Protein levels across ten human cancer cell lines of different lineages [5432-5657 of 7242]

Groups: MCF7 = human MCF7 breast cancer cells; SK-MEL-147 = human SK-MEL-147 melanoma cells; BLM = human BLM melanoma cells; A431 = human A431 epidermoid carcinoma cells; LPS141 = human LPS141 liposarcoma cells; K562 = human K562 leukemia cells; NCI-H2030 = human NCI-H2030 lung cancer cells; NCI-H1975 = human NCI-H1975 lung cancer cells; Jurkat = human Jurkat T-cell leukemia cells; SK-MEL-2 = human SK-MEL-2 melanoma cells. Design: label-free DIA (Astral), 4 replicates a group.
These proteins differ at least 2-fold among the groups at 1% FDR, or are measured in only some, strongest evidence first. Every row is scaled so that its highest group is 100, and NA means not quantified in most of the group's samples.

Symbol	Protein name	MCF7	SK-MEL-147	BLM	A431	LPS141	K562	NCI-H2030	NCI-H1975	Jurkat	SK-MEL-2
POLR3C	DNA-directed RNA polymerase III subunit RPC3	50	100	64	38	53	59	46	69	56	76
NSD3	Histone-lysine N-methyltransferase NSD3	53	100	54	94	72	76	40	61	92	59
ATP5ME	ATP synthase F(0) complex subunit e, mitochondrial	90	74	57	91	47	98	100	66	65	62
TRAF7	E3 ubiquitin-protein ligase TRAF7	90	61	52	89	55	38	44	100	30	57
ARPC1B	Actin-related protein 2/3 complex subunit 1B	73	52	44	55	45	38	100	65	60	87
KLF16	Krueppel-like factor 16	37	82	100	97	74	74	61	78	58	83
WRAP53	Telomerase Cajal body protein 1	44	47	100	50	73	38	72	91	57	40
EIF3H	Eukaryotic translation initiation factor 3 subunit H	48	70	71	98	76	45	80	100	72	74
SH3BGRL3	SH3 domain-binding glutamic acid-rich-like protein 3	56	100	65	57	65	51	49	57	71	34
RIC1	Guanine nucleotide exchange factor subunit RIC1	56	43	100	59	85	33	39	51	79	85
TEAD1	Transcriptional enhancer factor TEF-1	47	58	100	75	78	NA	48	50	NA	55
ASDURF	ASNSD1 upstream open reading frame protein	35	84	100	47	57	70	78	61	82	57
TMCO4	Transmembrane and coiled-coil domain-containing protein 4	50	17	35	69	50	NA	100	37	NA	29
SLU7	Pre-mRNA-splicing factor SLU7	45	80	74	40	70	62	48	43	68	100
URB2	Unhealthy ribosome biogenesis protein 2 homolog	49	65	66	50	58	57	50	65	100	76
KAT2A	Histone acetyltransferase KAT2A	48	60	100	49	16	29	21	31	NA	65
RPLP2	Large ribosomal subunit protein P2	47	61	71	67	51	100	58	61	47	39
CD33	Myeloid cell surface antigen CD33	NA	83	83	NA	NA	32	NA	NA	NA	100
CEP350	Centrosome-associated protein 350	57	NA	50	100	50	97	43	75	95	69
VWA5A	von Willebrand factor A domain-containing protein 5A	NA	NA	NA	NA	41	100	78	59	30	24
CERS5	Ceramide synthase 5	75	58	81	43	73	25	68	57	62	100
FBXL3	F-box/LRR-repeat protein 3	53	76	62	34	100	NA	34	51	68	53
GBP3	Guanylate-binding protein 3	NA	NA	NA	100	24	NA	NA	NA	NA	NA
EIF2B2	Translation initiation factor eIF2B subunit beta	49	65	62	100	55	63	39	50	52	57
FAM76B	Protein FAM76B	33	40	39	25	27	50	24	58	100	31
NOP14	Nucleolar protein 14	49	70	83	71	56	100	58	61	95	71
ALG9	Alpha-1,2-mannosyltransferase ALG9	58	62	100	44	92	74	47	93	82	68
RCL1	RNA 3'-terminal phosphate cyclase-like protein	67	75	79	65	57	100	37	39	85	73
HACD3	Very-long-chain (3R)-3-hydroxyacyl-CoA dehydratase 3	100	56	56	64	72	43	64	60	48	76
FARSA	Phenylalanine--tRNA ligase alpha subunit	36	64	69	77	58	66	100	72	75	70
RNPC3	RNA-binding region-containing protein 3	65	80	82	77	99	100	43	59	90	71
VIL1	Villin-1	100	NA	NA	NA	NA	19	NA	NA	NA	NA
ELP3	Elongator complex protein 3	53	64	76	72	64	95	100	52	68	44
DPH1	2-(3-amino-3-carboxypropyl)histidine synthase subunit 1	67	81	100	42	60	79	73	69	61	74
ELOA	Elongin-A	67	52	91	60	69	61	57	45	64	100
ZFHX3	Zinc finger homeobox protein 3	100	59	32	NA	53	NA	94	52	NA	64
SLC12A7	Solute carrier family 12 member 7	86	NA	NA	42	89	NA	71	52	100	NA
ATG3	Ubiquitin-like-conjugating enzyme ATG3	43	54	77	44	58	NA	23	65	100	59
FAM98A	Protein FAM98A	68	85	87	49	62	54	100	84	45	69
BRD7	Bromodomain-containing protein 7	58	69	51	49	40	84	44	52	100	52
PPP2R3A	Serine/threonine-protein phosphatase 2A regulatory subunit B'' subunit alpha	NA	100	59	69	46	NA	NA	58	NA	48
ZCCHC9	Zinc finger CCHC domain-containing protein 9	49	100	66	55	61	99	47	27	79	82
MTFMT	Methionyl-tRNA formyltransferase, mitochondrial	28	25	32	43	38	53	40	47	100	57
CDK10	Cyclin-dependent kinase 10	100	25	36	NA	56	71	NA	65	41	NA
TMEM11	Transmembrane protein 11, mitochondrial	67	59	42	25	50	43	49	69	28	100
PHF20	PHD finger protein 20	NA	45	47	45	35	36	56	38	100	38
CKS1B	Cyclin-dependent kinases regulatory subunit 1	38	70	100	33	37	53	58	77	48	41
BCL7B	B-cell CLL/lymphoma 7 protein family member B	71	74	85	67	38	69	27	90	76	100
PGAP6	Post-GPI attachment to proteins factor 6	88	30	NA	NA	NA	27	43	NA	23	100
SUPT4H1	Transcription elongation factor SPT4	50	80	74	52	57	100	58	27	42	80
AKR1D1	Aldo-keto reductase family 1 member D1	24	NA	NA	NA	NA	100	NA	NA	NA	NA
RGS3	Regulator of G-protein signaling 3	NA	NA	NA	31	100	53	29	68	25	NA
NR2C2AP	Nuclear receptor 2C2-associated protein	78	40	28	63	35	43	100	63	52	78
TRMT61A	tRNA (adenine(58)-N(1))-methyltransferase catalytic subunit TRMT61A	36	100	67	71	54	46	55	68	83	86
RNF146	E3 ubiquitin-protein ligase RNF146	50	NA	81	46	57	100	77	89	50	22
ALAS1	5-aminolevulinate synthase, non-specific, mitochondrial	31	39	82	58	58	37	100	93	86	49
CASTOR1	Cytosolic arginine sensor for mTORC1 subunit 1	37	NA	NA	NA	33	NA	56	14	100	NA
TREX1	Three-prime repair exonuclease 1	46	52	42	43	40	NA	100	27	58	56
ABL2	Tyrosine-protein kinase ABL2	41	63	72	37	60	98	52	61	63	100
DSN1	Kinetochore-associated protein DSN1 homolog	40	40	47	56	66	78	63	65	100	59
SYT11	Synaptotagmin-11	NA	100	92	NA	NA	NA	NA	NA	NA	29
FAM171A1	Protein FAM171A1	NA	90	98	NA	100	NA	22	37	NA	NA
BET1	BET1 homolog	58	46	55	64	33	100	74	90	37	74
CBX8	Chromobox protein homolog 8	98	86	100	48	66	77	94	43	93	88
SURF6	Surfeit locus protein 6	63	53	65	41	51	100	50	50	73	76
DDX49	Probable ATP-dependent RNA helicase DDX49	48	84	75	51	52	62	75	67	100	52
SULT2B1	Sulfotransferase 2B1	100	14	NA	15	NA	35	16	NA	NA	NA
GNA14	Guanine nucleotide-binding protein subunit alpha-14	68	29	30	34	33	27	NA	90	100	53
B4GALT7	Beta-1,4-galactosyltransferase 7	60	46	65	70	100	NA	84	63	30	96
SHROOM3	Protein Shroom3	50	NA	NA	78	29	NA	NA	100	NA	29
SLC30A5	Proton-coupled zinc antiporter SLC30A5	100	42	56	74	65	57	64	50	42	71
MCRIP2	MAPK regulated corepressor interacting protein 2	80	35	80	98	NA	80	100	80	42	71
BRD8	Bromodomain-containing protein 8	100	67	59	40	48	81	55	62	51	70
NEK6	Serine/threonine-protein kinase Nek6	NA	100	58	NA	45	NA	NA	63	NA	42
MMS22L	Protein MMS22-like	43	36	77	67	71	50	80	71	98	100
FAM133B/FAM133A	Protein FAM133B	85	51	44	48	43	44	50	39	100	60
TMEM97	Sigma intracellular receptor 2	100	43	32	43	53	29	49	66	43	49
OSBPL3	Oxysterol-binding protein-related protein 3	NA	58	41	94	100	98	46	97	67	58
NRCAM	Neuronal cell adhesion molecule	100	NA	NA	NA	NA	NA	27	NA	NA	NA
MVB12A	Multivesicular body subunit 12A	44	100	36	72	64	74	45	41	55	75
STX2	Syntaxin-2	32	83	100	NA	69	61	65	84	41	51
PBLD	Phenazine biosynthesis-like domain-containing protein	100	NA	30	34	33	NA	NA	46	NA	20
JAGN1	Protein jagunal homolog 1	48	53	56	37	70	75	43	39	50	100
DNAAF2	Protein kintoun	56	51	59	46	43	43	100	49	29	46
WDTC1	WD and tetratricopeptide repeats protein 1	48	27	68	53	48	100	41	41	47	48
EID2	EP300-interacting inhibitor of differentiation 2	NA	78	100	NA	73	NA	68	NA	NA	20
PPP2R5C	Serine/threonine-protein phosphatase 2A 56 kDa regulatory subunit gamma isoform	80	68	80	44	64	57	100	55	54	68
EFHD1	EF-hand domain-containing protein D1	100	NA	NA	NA	NA	NA	43	NA	NA	23
NDUFC2	NADH dehydrogenase [ubiquinone] 1 subunit C2	78	72	100	77	45	97	99	80	63	91
SLC26A6	Solute carrier family 26 member 6	55	36	39	40	85	49	54	100	37	73
GLYR1	Cytokine-like nuclear factor N-PAC	81	56	45	87	72	99	100	52	100	59
TGS1	Trimethylguanosine synthase	47	73	52	91	85	100	76	45	83	55
CASP9	Caspase-9	48	18	35	46	38	100	80	36	38	53
FKBP15	FK506-binding protein 15	100	60	57	48	60	47	54	91	78	68
TAF9	Transcription initiation factor TFIID subunit 9	64	90	59	40	48	79	68	50	100	74
TMEM160	Transmembrane protein 160	62	46	88	50	47	59	100	82	87	45
BTF3	Transcription factor BTF3	49	91	87	100	68	61	66	72	65	58
PCBD2	Pterin-4-alpha-carbinolamine dehydratase 2	100	47	78	23	49	42	79	74	31	78
SHOC2	Leucine-rich repeat protein SHOC-2	71	88	80	65	66	58	41	78	58	100
NUDT21	Cleavage and polyadenylation specificity factor subunit 5	72	82	80	72	76	48	66	83	100	73
SLC37A4	Glucose-6-phosphate exchanger SLC37A4	100	52	45	NA	40	71	37	36	NA	49
FLCN	Folliculin	80	58	51	52	100	61	97	89	61	39
FILIP1	Filamin-A-interacting protein 1	NA	NA	NA	39	NA	71	100	45	NA	22
TRPC4AP	Short transient receptor potential channel 4-associated protein	57	72	100	79	47	96	85	43	91	96
NUP35	Nucleoporin NUP35	50	84	100	53	72	91	83	77	84	88
NOMO1/NOMO2	BOS complex subunit NOMO1	100	65	71	81	83	43	70	73	64	66
MT1F	Metallothionein-1F	NA	100	NA	NA	NA	NA	NA	19	NA	NA
RANGRF	Ran guanine nucleotide release factor	NA	68	NA	71	32	32	49	100	86	45
MRPS15	Small ribosomal subunit protein uS15m	85	73	84	73	52	100	66	43	70	78
ST8SIA4	CMP-N-acetylneuraminate-poly-alpha-2,8-sialyltransferase	100	NA	NA	NA	NA	NA	NA	NA	19	NA
ADARB1	Double-stranded RNA-specific editase 1	100	57	NA	32	57	NA	NA	50	89	60
MEN1	Menin	55	79	69	45	64	69	50	77	100	46
CDK16	Cyclin-dependent kinase 16	60	59	49	59	42	50	34	100	NA	38
PSMA5	Proteasome subunit alpha type-5	53	37	43	100	54	54	51	39	39	45
KRI1	Protein KRI1 homolog	64	97	68	49	78	58	62	100	76	85
RAP1B/RAP1BL	Ras-related protein Rap-1b	45	41	50	76	61	100	41	59	51	62
TLE5	TLE family member 5	84	56	37	50	100	72	100	33	60	NA
SELENBP1	Methanethiol oxidase	100	NA	NA	NA	NA	39	NA	34	NA	NA
NKIRAS2	NF-kappa-B inhibitor-interacting Ras-like protein 2	84	55	31	42	71	51	100	50	65	54
SLC16A7	Monocarboxylate transporter 2	60	76	50	NA	100	NA	66	NA	56	NA
ACP6	Lysophosphatidic acid phosphatase type 6	53	33	59	36	30	NA	53	100	NA	50
SLC41A3	Solute carrier family 41 member 3	57	39	60	50	100	26	26	51	33	66
BNC2	Zinc finger protein basonuclin-2	NA	35	50	NA	43	NA	79	23	NA	100
MFSD1	Lysosomal dipeptide transporter MFSD1	28	67	100	83	81	58	65	65	36	93
TTLL5	Tubulin polyglutamylase TTLL5	40	46	26	100	NA	NA	62	66	50	73
YIPF2	Protein YIPF2	83	37	41	73	47	43	39	100	34	59
RPUSD4	Pseudouridylate synthase RPUSD4, mitochondrial	41	94	100	59	63	84	73	86	69	69
GID4	Glucose-induced degradation protein 4 homolog	32	41	50	23	30	32	57	57	100	34
TBC1D22B	TBC1 domain family member 22B	54	83	41	43	53	100	82	71	94	42
STARD7	StAR-related lipid transfer protein 7, mitochondrial	100	60	100	66	79	48	72	84	44	92
GAR1	H/ACA ribonucleoprotein complex subunit 1	61	82	65	63	72	100	45	57	81	79
OMA1	Metalloendopeptidase OMA1, mitochondrial	56	35	29	70	34	100	47	55	82	77
DDX59	Probable ATP-dependent RNA helicase DDX59	63	100	55	60	43	71	92	56	95	74
PRPF18	Pre-mRNA-splicing factor 18	68	85	100	71	91	43	60	57	83	64
TIFA	TRAF-interacting protein with FHA domain-containing protein A	NA	46	49	53	82	NA	26	25	100	50
MT-ND2	NADH-ubiquinone oxidoreductase chain 2	100	63	92	66	44	37	80	66	50	87
CLEC2B	C-type lectin domain family 2 member B	NA	NA	NA	34	100	NA	35	NA	NA	22
ARID1B	AT-rich interactive domain-containing protein 1B	54	49	74	57	60	90	75	67	75	100
WDR24	GATOR2 complex protein WDR24	55	60	53	82	40	100	50	63	69	77
TXNDC15	Thioredoxin domain-containing protein 15	60	77	84	56	69	25	81	100	NA	78
SDE2	Splicing regulator SDE2	40	56	58	67	58	74	40	43	100	48
LSM14A	Protein LSM14 homolog A	87	93	100	69	67	78	71	55	72	43
STX12	Syntaxin-12	81	47	79	63	95	100	60	62	54	76
ZDHHC12	Palmitoyltransferase ZDHHC12	100	61	NA	NA	55	NA	24	42	26	27
SLC25A12	Electrogenic aspartate/glutamate antiporter SLC25A12, mitochondrial	46	55	43	59	36	85	100	61	57	66
DOCK6	Dedicator of cytokinesis protein 6	100	37	65	65	32	23	63	43	NA	58
SAR1B	Small COPII coat GTPase SAR1B	94	69	85	76	68	68	52	66	45	100
GLRX5	Glutaredoxin-related protein 5, mitochondrial	79	100	65	67	41	73	78	64	44	47
EMC2	ER membrane protein complex subunit 2	100	35	41	56	59	56	54	51	46	55
GABARAP	Gamma-aminobutyric acid receptor-associated protein	65	49	93	48	55	55	31	100	83	48
SRI	Sorcin	96	78	59	73	35	56	70	100	46	63
BCKDK	Branched-chain alpha-ketoacid dehydrogenase kinase	100	69	53	69	58	43	78	95	68	74
ACBD6	Acyl-CoA-binding domain-containing protein 6	47	40	44	85	93	100	65	57	72	53
NELFA	Negative elongation factor A	100	75	67	49	51	95	64	74	89	80
TADA3	Transcriptional adapter 3	81	55	55	43	82	100	74	67	47	90
ERGIC2	Endoplasmic reticulum-Golgi intermediate compartment protein 2	100	76	87	43	89	43	64	64	57	86
STAG1	Cohesin subunit SA-1	89	73	100	66	78	37	46	38	49	57
C17orf75	Protein Njmu-R1	58	59	75	94	100	45	92	69	79	69
MAGEA4	Melanoma-associated antigen 4	NA	23	NA	100	NA	NA	NA	NA	91	NA
TUBA8/TUBA1C/TUBA3E/…	Tubulin alpha-8 chain	58	100	74	71	74	44	45	64	28	43
TGFBRAP1	Transforming growth factor-beta receptor-associated protein 1	62	43	99	77	55	55	45	46	83	100
URM1	Ubiquitin-related modifier 1	85	78	96	29	44	NA	67	60	32	100
NKTR	NK-tumor recognition protein	71	93	69	61	87	100	47	94	75	70
GXYLT1	Glucoside xylosyltransferase 1	80	73	70	55	100	31	44	53	90	74
ARHGAP8	Rho GTPase-activating protein 8	56	NA	NA	100	NA	NA	34	NA	NA	NA
PICK1	PRKCA-binding protein	100	26	NA	NA	NA	38	38	NA	39	39
DCAF10	DDB1- and CUL4-associated factor 10	41	38	64	78	42	100	NA	53	79	73
AADAT	Kynurenine/alpha-aminoadipate aminotransferase, mitochondrial	NA	100	38	NA	NA	NA	NA	10	34	26
BUD23	18S rRNA (guanine-N(7))-methyltransferase	54	76	72	88	48	62	86	44	91	100
HINT3	Adenosine 5'-monophosphoramidase HINT3	100	25	20	53	31	60	41	48	59	38
RMND5A	E3 ubiquitin-protein transferase RMND5A	35	73	67	69	93	85	85	83	100	73
LAMTOR1	Ragulator complex protein LAMTOR1	81	76	76	72	56	100	50	83	57	53
TFPI	Tissue factor pathway inhibitor	NA	NA	NA	NA	22	21	100	NA	NA	NA
VDAC2	Non-selective voltage-gated ion channel VDAC2	56	55	79	47	46	100	71	62	50	64
COL4A2	Collagen alpha-2(IV) chain	NA	38	NA	50	100	NA	NA	NA	NA	NA
CDK5RAP3	CDK5 regulatory subunit-associated protein 3	100	49	45	69	87	93	66	64	76	71
ERCC1	DNA excision repair protein ERCC-1	38	40	100	60	79	44	56	26	57	72
WASF1	Actin-binding protein WASF1	40	81	72	53	58	41	46	70	49	100
SNX6	Sorting nexin-6	86	81	72	48	73	70	100	65	61	70
KMT5A	N-lysine methyltransferase KMT5A	24	28	40	36	28	100	39	23	43	23
PIGH	Phosphatidylinositol N-acetylglucosaminyltransferase subunit H	76	50	27	37	38	81	50	63	NA	100
TAF8	Transcription initiation factor TFIID subunit 8	38	38	46	100	49	76	58	47	68	52
GALNT16	Polypeptide N-acetylgalactosaminyltransferase 16	20	100	25	NA	25	NA	NA	NA	NA	NA
NOC4L	Nucleolar complex protein 4 homolog	43	57	72	61	49	68	49	53	100	68
PRR12	Proline-rich protein 12	70	100	89	57	79	47	70	47	53	65
CAV2	Caveolin-2	NA	NA	32	69	NA	NA	44	100	NA	NA
METTL14	N(6)-adenosine-methyltransferase non-catalytic subunit METTL14	63	72	62	56	57	90	44	44	71	100
NARF	Nuclear prelamin A recognition factor	58	70	43	54	57	100	36	49	55	77
TRAF3IP1	TRAF3-interacting protein 1	45	53	81	100	45	41	38	76	39	32
TMLHE	Trimethyllysine dioxygenase, mitochondrial	100	55	61	50	26	74	NA	NA	34	74
CALHM2	Calcium homeostasis modulator protein 2	30	NA	NA	NA	NA	NA	NA	100	NA	NA
SLC25A36	Solute carrier family 25 member 36	100	62	72	38	54	49	56	88	37	74
BEX4	Protein BEX4	NA	NA	NA	NA	NA	100	19	NA	NA	NA
APP	Amyloid-beta precursor protein	43	61	96	59	74	NA	100	44	NA	28
HELB	DNA helicase B	59	54	NA	89	46	68	100	27	87	36
LRRC7	Leucine-rich repeat-containing protein 7	40	100	48	54	76	41	70	66	33	47
POLM	DNA-directed DNA/RNA polymerase mu	46	33	NA	28	31	NA	42	NA	100	87
ESRRA	Steroid hormone receptor ERR1	68	73	49	100	55	81	NA	42	21	48
FTSJ1	tRNA (cytidine(32)/guanosine(34)-2'-O)-methyltransferase	41	88	57	83	61	100	48	91	36	90
MRPL54	Large ribosomal subunit protein mL54	33	44	38	41	37	43	32	100	36	31
PFKFB4	6-phosphofructo-2-kinase/fructose-2,6-bisphosphatase 4	31	48	30	45	NA	100	44	71	48	57
CBX6	Chromobox protein homolog 6	54	80	61	54	56	NA	100	30	35	100
CDK18	Cyclin-dependent kinase 18	45	NA	NA	100	30	NA	NA	23	NA	NA
FIG4	Polyphosphoinositide phosphatase	40	47	41	70	40	47	74	61	58	100
GORASP2	Golgi reassembly-stacking protein 2	100	61	46	76	57	74	59	48	59	70
PTCD3	Small ribosomal subunit protein mS39	80	64	79	76	46	100	80	61	79	59
OLA1	Obg-like ATPase 1	86	83	82	94	59	100	53	68	49	85
ARSF/ARSL/ARSD/…	Arylsulfatase F	58	45	NA	NA	30	NA	NA	19	NA	100
MSL1	Male-specific lethal 1 homolog	80	64	60	85	59	67	65	42	100	55
TRHDE	Thyrotropin-releasing hormone-degrading ectoenzyme	NA	100	NA	NA	18	NA	NA	NA	NA	NA
NUP93	Nuclear pore complex protein Nup93	48	96	96	84	73	98	99	100	96	80
ITPKC	Inositol-trisphosphate 3-kinase C	87	56	47	96	38	100	66	29	63	44
RCCD1	RCC1 domain-containing protein 1	47	47	32	32	54	100	59	NA	60	73
HNRNPDL	Heterogeneous nuclear ribonucleoprotein D-like	38	100	88	55	74	70	54	76	59	66
DDA1	DET1- and DDB1-associated protein 1	69	100	65	97	97	54	44	72	92	52
JAM3	Junctional adhesion molecule C	NA	81	38	NA	66	NA	NA	NA	100	NA
PCNP	PEST proteolytic signal-containing nuclear protein	40	83	100	88	62	93	40	67	64	76
ARHGEF10L	Rho guanine nucleotide exchange factor 10-like protein	100	14	NA	46	NA	NA	NA	NA	NA	NA
CENPA	Histone H3-like centromeric protein A	41	25	66	40	100	50	86	33	74	50
COX5B	Cytochrome c oxidase subunit 5B, mitochondrial	100	53	71	61	42	50	70	60	32	58
DDR2	Discoidin domain-containing receptor 2	NA	58	100	NA	73	NA	NA	NA	NA	27
MID1IP1	Mid1-interacting protein 1	29	40	31	100	16	31	25	25	36	24
LSM1	U6 snRNA-associated Sm-like protein LSm1	65	100	53	54	68	76	57	47	65	66
TOR1AIP1	Torsin-1A-interacting protein 1	100	44	64	82	98	100	78	69	98	98
TMEM50A	Transmembrane protein 50A	76	45	76	62	100	55	74	52	31	70
DVL1/DVL1P1	Segment polarity protein dishevelled homolog DVL-1	59	62	69	70	86	60	34	100	49	36